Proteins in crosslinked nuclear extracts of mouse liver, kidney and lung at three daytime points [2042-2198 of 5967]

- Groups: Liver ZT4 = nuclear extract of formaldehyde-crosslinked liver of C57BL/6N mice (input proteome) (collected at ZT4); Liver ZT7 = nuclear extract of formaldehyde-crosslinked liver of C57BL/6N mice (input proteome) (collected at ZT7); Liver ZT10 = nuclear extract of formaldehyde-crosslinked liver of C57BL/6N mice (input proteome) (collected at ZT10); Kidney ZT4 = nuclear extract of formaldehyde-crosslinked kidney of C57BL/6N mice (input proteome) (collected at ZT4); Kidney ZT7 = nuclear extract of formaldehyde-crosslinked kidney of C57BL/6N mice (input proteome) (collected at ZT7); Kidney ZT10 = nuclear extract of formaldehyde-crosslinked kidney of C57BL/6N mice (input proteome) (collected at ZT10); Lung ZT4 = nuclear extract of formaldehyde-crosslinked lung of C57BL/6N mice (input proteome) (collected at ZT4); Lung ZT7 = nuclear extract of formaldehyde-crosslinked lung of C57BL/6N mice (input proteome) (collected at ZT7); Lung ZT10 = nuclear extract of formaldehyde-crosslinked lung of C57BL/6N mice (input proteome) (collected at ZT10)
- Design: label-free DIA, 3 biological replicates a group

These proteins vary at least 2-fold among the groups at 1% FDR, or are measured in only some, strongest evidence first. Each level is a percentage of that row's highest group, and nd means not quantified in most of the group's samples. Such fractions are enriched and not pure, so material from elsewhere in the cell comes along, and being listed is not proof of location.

gene	protein	Liver ZT4	Liver ZT7	Liver ZT10	Kidney ZT4	Kidney ZT7	Kidney ZT10	Lung ZT4	Lung ZT7	Lung ZT10
H2-T23	H-2 class I histocompatibility antigen, D-37 alpha chain	62	62	61	16	16	17	75	81	100
Adcy9	Adenylate cyclase type 9	17	23	31	nd	15	21	67	62	100
Arl3	ADP-ribosylation factor-like protein 3	18	18	21	76	67	44	76	100	41
Slc22a7	Solute carrier family 22 member 7	nd	16	nd	58	31	100	nd	nd	nd
Lrp4	Low-density lipoprotein receptor-related protein 4	nd	nd	12	nd	14	12	84	92	100
Tpi1	Triosephosphate isomerase	53	34	61	100	63	77	25	42	14
Cyfip2	Cytoplasmic FMR1-interacting protein 2	nd	nd	nd	34	51	100	14	8	14
Arhgef26	Rho guanine nucleotide exchange factor (GEF) 26	11	16	16	nd	nd	nd	80	78	100
Dnpep	Aspartyl aminopeptidase	55	63	100	20	23	61	40	44	37
Aco1	Cytoplasmic aconitate hydratase	46	27	100	38	52	85	13	19	12
Q9D9H8	Mitochondrial protein C2orf69 homolog	59	88	100	24	23	33	17	nd	nd
Kynu	Kynureninase	30	33	100	6	nd	29	23	4	nd
Ptcd1	Pentatricopeptide repeat-containing protein 1, mitochondrial	63	58	80	59	61	100	32	26	16
Prdx3	Thioredoxin-dependent peroxide reductase, mitochondrial	66	26	71	100	81	98	28	40	24
Nadk	NAD kinase	91	96	100	30	32	51	43	38	26
Nnt	NAD(P) transhydrogenase, mitochondrial	48	8	91	25	6	100	27	29	27
Farsa	Phenylalanine--tRNA ligase alpha subunit	100	97	82	65	67	44	29	29	28
Rps4x	Small ribosomal subunit protein eS4	59	100	86	27	28	38	18	16	24
Actr1b	Beta-centractin	26	35	33	49	71	70	88	91	100
Crtap	Cartilage-associated protein	23	16	nd	88	59	76	72	100	62
Actbl2	Beta-actin-like protein 2	32	27	24	26	34	35	76	100	81
Dhdh	Trans-1,2-dihydrobenzene-1,2-diol dehydrogenase	62	56	100	41	31	20	47	51	24
S100a16	Protein S100-A16	24	25	22	36	22	19	100	99	91
Col18a1	Collagen alpha-1(XVIII) chain	26	36	21	88	100	31	42	41	54
Serping1	Plasma protease C1 inhibitor	33	58	47	30	19	24	72	100	56
Sars2	Serine--tRNA ligase, mitochondrial	55	43	63	55	52	100	26	30	20
Mtnd1	NADH-ubiquinone oxidoreductase chain 1	23	14	50	36	43	100	19	29	21
Rps7	Small ribosomal subunit protein eS7	87	100	82	58	30	43	22	24	23
Abcc6	ATP-binding cassette sub-family C member 6	58	99	100	6	4	14	nd	nd	13
Ece1	Endothelin-converting enzyme 1	46	38	38	24	15	15	95	100	79
Cisd1	CDGSH iron-sulfur domain-containing protein 1	55	35	91	83	75	100	25	24	20
Dnttip2	Deoxynucleotidyltransferase terminal-interacting protein 2	100	69	47	61	75	21	33	22	45
Ppp1cb	Serine/threonine-protein phosphatase PP1-beta catalytic subunit	27	34	36	48	42	54	89	100	91
Tmx3	Protein disulfide-isomerase TMX3	47	29	32	48	32	55	91	100	80
Pan3	PAN2-PAN3 deadenylation complex subunit Pan3	26	19	22	32	41	37	80	72	100
Fer	Tyrosine-protein kinase Fer	26	41	48	16	21	49	74	63	100
Gchfr	GTP cyclohydrolase 1 feedback regulatory protein	71	58	100	25	15	nd	nd	nd	nd
Gzma	Granzyme A	18	15	nd	nd	nd	nd	84	70	100
Stt3a	Dolichyl-diphosphooligosaccharide--protein glycosyltransferase subunit STT3A	41	100	70	8	10	28	16	20	17
Septin1	Septin-1	14	nd	21	18	21	20	100	65	55
Rab12	Ras-related protein Rab-12	nd	21	nd	14	10	16	87	100	89
Plpbp	Pyridoxal phosphate homeostasis protein	34	30	42	100	73	72	23	31	15
Lsp1	Lymphocyte-specific protein 1	86	13	84	100	80	60	25	24	18
Diaph1	Protein diaphanous homolog 1	60	60	56	28	31	39	97	100	100
Fam136a	Protein FAM136A	100	57	81	56	40	27	17	19	13
Rpn1	Dolichyl-diphosphooligosaccharide--protein glycosyltransferase subunit 1	100	100	91	25	24	39	32	30	32
Stk3	Serine/threonine-protein kinase 3	30	35	45	45	51	43	97	100	91
Mrps27	Small ribosomal subunit protein mS27	60	63	100	94	86	91	33	36	26
C2cd2l	Phospholipid transfer protein C2CD2L	48	52	42	100	96	60	27	30	31
Samd9l	Sterile alpha motif domain-containing protein 9-like	12	13	20	48	58	100	18	19	21
Lmnb1	Lamin-B1	56	37	26	37	58	28	85	52	100
Cel	Bile salt-activated lipase	nd	17	100	nd	11	nd	nd	nd	nd
Wdr37	WD repeat-containing protein 37	25	35	27	52	54	90	95	92	100
Pcdhgc3	Protocadherin gamma C3	11	15	13	12	16	16	90	93	100
Nubp2	Cytosolic Fe-S cluster assembly factor NUBP2	59	70	74	100	93	73	40	49	23
Ksr1	Kinase suppressor of Ras 1	25	87	31	nd	24	100	11	13	11
Timm9	Mitochondrial import inner membrane translocase subunit Tim9	84	22	41	100	72	77	28	29	13
Sfxn3	Sideroflexin-3	nd	17	nd	44	65	100	88	96	92
Sec24d	Sec24 related gene family, member D (S. cerevisiae)	56	65	100	13	15	24	19	20	17
Chchd4	Mitochondrial intermembrane space import and assembly protein 40	38	nd	nd	100	52	54	22	18	14
Rps20	Small ribosomal subunit protein uS10	85	100	69	38	41	28	24	22	23
Dctn6	Dynactin subunit 6	19	22	21	60	41	41	90	100	65
Txn2	Thioredoxin, mitochondrial	77	42	64	100	84	36	24	23	13
Akap13	A-kinase anchor protein 13	38	45	42	30	30	30	85	91	100
Ctps1	CTP synthase 1	16	22	28	28	37	68	100	86	58
Txndc17	Thioredoxin domain-containing protein 17	23	20	16	100	64	39	17	26	9
Tsnax	Translin-associated protein X	20	38	35	71	65	36	91	100	62
Hebp1	Heme-binding protein 1	92	36	100	59	33	32	24	35	13
Hsd17b10	3-hydroxyacyl-CoA dehydrogenase type-2	84	99	100	49	37	71	21	29	21
Pam16	Mitochondrial import inner membrane translocase subunit TIM16	100	53	59	94	64	52	29	29	20
Tax1bp3	Tax1-binding protein 3	14	15	25	59	49	32	82	100	72
Plod1	Procollagen-lysine,2-oxoglutarate 5-dioxygenase 1	25	23	26	26	20	44	86	100	61
Sltm	SAFB-like transcription modulator	79	100	48	68	82	53	31	26	40
Dlc1	Rho GTPase-activating protein 7	38	42	36	11	20	nd	79	66	100
Nos3	Nitric oxide synthase 3	14	24	19	nd	23	29	74	80	100
Rpl13	Large ribosomal subunit protein eL13	49	100	82	19	25	27	14	14	24
Npr3	Atrial natriuretic peptide receptor 3	nd	nd	nd	17	16	nd	71	100	62
Rbm3	RNA-binding protein 3	17	19	10	100	67	18	43	43	57
Ciao3	Cytosolic iron-sulfur assembly component 3	47	46	60	87	65	100	31	29	22
Atl3	Atlastin-3	74	68	89	20	20	60	84	99	100
Inpp4b	Type II inositol 3,4-bisphosphate 4-phosphatase	nd	nd	nd	19	25	23	86	75	100
Lrba	Lipopolysaccharide-responsive and beige-like anchor protein	12	10	23	41	54	100	19	18	22
Ocrl	Inositol polyphosphate 5-phosphatase OCRL	24	23	35	40	31	89	86	81	100
Dctn1	Dynactin subunit 1	31	30	32	50	64	59	79	81	100
Mtfmt	Methionyl-tRNA formyltransferase, mitochondrial	38	33	46	44	53	100	19	16	nd
Hspa4l	Heat shock 70 kDa protein 4L	20	16	50	23	29	51	87	100	87
Mbl2	Mannose-binding protein C	100	59	71	28	13	15	25	25	24
Sipa1l3	Signal-induced proliferation-associated 1-like protein 3	19	41	20	49	57	75	78	64	100
Lamtor1	Ragulator complex protein LAMTOR1	26	14	24	100	64	42	53	57	37
Sdhaf2	Succinate dehydrogenase assembly factor 2, mitochondrial	72	19	63	100	85	64	26	24	15
Plpp3	Phospholipid phosphatase 3	20	29	17	39	21	30	77	86	100
Ncoa7	Nuclear receptor coactivator 7	nd	nd	nd	100	95	76	13	24	nd
Kazn	Kazrin	nd	nd	nd	95	100	61	24	20	22
Clec1b	C-type lectin domain family 1 member B	13	nd	nd	nd	nd	nd	49	100	75
Naalad2	N-acetylated-alpha-linked acidic dipeptidase 2	20	26	23	42	35	28	90	100	58
Man1a1	Mannosyl-oligosaccharide 1,2-alpha-mannosidase IA	74	56	100	41	41	48	19	19	16
C1s1	Complement C1s-1 subcomponent	53	55	50	26	18	26	75	100	68
Cab39l	Calcium-binding protein 39-like	25	37	35	85	75	56	86	100	70
Mtco2	Cytochrome c oxidase subunit 2	76	23	96	100	88	95	30	29	22
Baiap2l1	BAR/IMD domain-containing adapter protein 2-like 1	61	60	55	33	30	31	100	96	99
Slc12a2	Solute carrier family 12 member 2	nd	nd	13	17	19	27	92	100	99
Yars2	Tyrosine--tRNA ligase, mitochondrial	68	83	100	47	64	93	17	18	16
Kpna2	Importin subunit alpha-1	81	100	75	28	38	16	60	53	47
Ndufs4	NADH dehydrogenase [ubiquinone] iron-sulfur protein 4, mitochondrial	77	13	57	100	77	72	30	37	28
Sav1	Protein salvador homolog 1	19	20	20	43	47	37	75	69	100
Dctn5	Dynactin subunit 5	nd	nd	16	49	40	52	88	100	73
Rhof	Rho-related GTP-binding protein RhoF	nd	nd	nd	37	22	42	95	100	79
Rgs12	Regulator of G-protein signaling 12	nd	nd	nd	nd	nd	13	89	69	100
Tmem30a	Cell cycle control protein 50A	62	100	62	31	25	23	30	42	39
Mrpl53	Large ribosomal subunit protein mL53	56	48	37	100	53	47	14	24	16
Pepd	Xaa-Pro dipeptidase	18	11	39	35	45	100	19	44	20
Tsfm	Elongation factor Ts, mitochondrial	49	31	60	91	100	83	33	32	26
Hba	Hemoglobin subunit alpha	27	21	23	86	55	32	100	96	78
Rhoc	Rho-related GTP-binding protein RhoC	22	21	21	95	85	45	100	83	79
Vamp8	Vesicle-associated membrane protein 8	25	15	22	89	52	60	89	100	71
Esrp2	Epithelial splicing regulatory protein 2	66	100	66	16	19	22	11	11	22
Atp2b4	Plasma membrane calcium-transporting ATPase 4	nd	nd	11	11	14	26	80	84	100
Glod4	Glyoxalase domain-containing protein 4	37	23	50	87	90	55	73	100	47
Prkaa2	5'-AMP-activated protein kinase catalytic subunit alpha-2	63	91	100	41	57	80	18	15	16
Lrch3	DISP complex protein LRCH3	13	16	15	15	21	33	66	49	100
Atp5a1	Isoform of Q03265, ATP synthase subunit alpha	76	16	59	62	46	100	21	27	19
Fmnl3	Formin-like protein 3	17	17	nd	16	27	35	76	76	100
Gstp1	Glutathione S-transferase P 1	52	100	65	41	24	14	33	41	20
Tmbim6	Bax inhibitor 1	80	89	100	17	16	52	20	22	22
Adhfe1	Hydroxyacid-oxoacid transhydrogenase, mitochondrial	66	21	97	89	80	100	8	21	7
Gpcpd1	Glycerophosphocholine phosphodiesterase GPCPD1	51	100	94	nd	nd	26	26	29	16
Ttc7b	Tetratricopeptide repeat protein 7B	16	37	19	23	27	43	66	63	100
Capza2	F-actin-capping protein subunit alpha-2	45	48	39	44	37	26	99	100	84
Osgep	tRNA N6-adenosine threonylcarbamoyltransferase	56	50	99	65	48	100	46	54	17
Ndufa11	NADH dehydrogenase [ubiquinone] 1 alpha subcomplex subunit 11	27	14	36	33	37	100	16	14	nd
Chchd3	MICOS complex subunit Mic19	48	19	28	100	64	45	19	16	15
Mrpl12	Large ribosomal subunit protein bL12m	84	29	53	100	83	47	21	19	18
Dap	Death-associated protein 1	93	88	100	44	25	19	21	28	17
Wipf1	WAS/WASL-interacting protein family member 1	24	14	24	20	10	11	96	99	100
Srp72	Signal recognition particle subunit SRP72	82	91	100	25	34	38	25	24	28
Rpn2	Dolichyl-diphosphooligosaccharide--protein glycosyltransferase subunit 2	61	100	62	24	18	29	22	28	25
Rps5	Small ribosomal subunit protein uS7	79	100	70	48	43	28	25	27	26
Blmh	Bleomycin hydrolase	25	16	41	50	61	80	50	100	55
Nhp2	H/ACA ribonucleoprotein complex subunit 2	100	78	50	54	43	20	22	19	19
Fras1	Extracellular matrix organizing protein FRAS1	nd	nd	nd	23	55	16	62	41	100
Ppcs	Phosphopantothenate--cysteine ligase	29	56	100	59	96	92	28	27	14
Safb2	Scaffold attachment factor B2	85	95	47	76	100	53	31	25	33
Slc25a1	Tricarboxylate transport protein, mitochondrial	34	100	66	17	20	39	10	12	11
Hspa4	Heat shock 70 kDa protein 4	29	23	48	43	43	49	79	100	66
Nop16	Nucleolar protein 16	100	88	71	56	70	23	26	24	36
Mtnd5	NADH-ubiquinone oxidoreductase chain 5	19	10	44	27	29	100	17	15	17
Hba-a1	Isoform of P01942, Alpha globin 1	20	19	24	74	38	20	80	98	100
Smoc1	SPARC-related modular calcium-binding protein 1	100	99	99	29	30	13	15	nd	14
Ddost	Dolichyl-diphosphooligosaccharide--protein glycosyltransferase 48 kDa subunit	90	100	92	26	23	46	36	38	35
Dnajc22	DnaJ homolog subfamily C member 22	81	94	100	22	19	31	nd	nd	nd
Nampt	Nicotinamide phosphoribosyltransferase	44	28	60	70	64	100	30	44	25
Atp5f1d	ATP synthase F(1) complex subunit delta, mitochondrial	84	14	50	100	53	57	25	27	13
Ngef	Ephexin-1	75	77	86	53	47	100	20	18	22
Timm10	Mitochondrial import inner membrane translocase subunit Tim10	80	24	41	100	71	77	23	29	14
Iah1	Isoamyl acetate-hydrolyzing esterase 1 homolog	46	36	64	100	95	55	30	44	20
Isoc2b	Isochorismatase domain-containing protein 2B	29	29	55	100	53	89	nd	22	nd
Smtnl2	Smoothelin-like protein 2	nd	nd	nd	33	21	17	100	93	67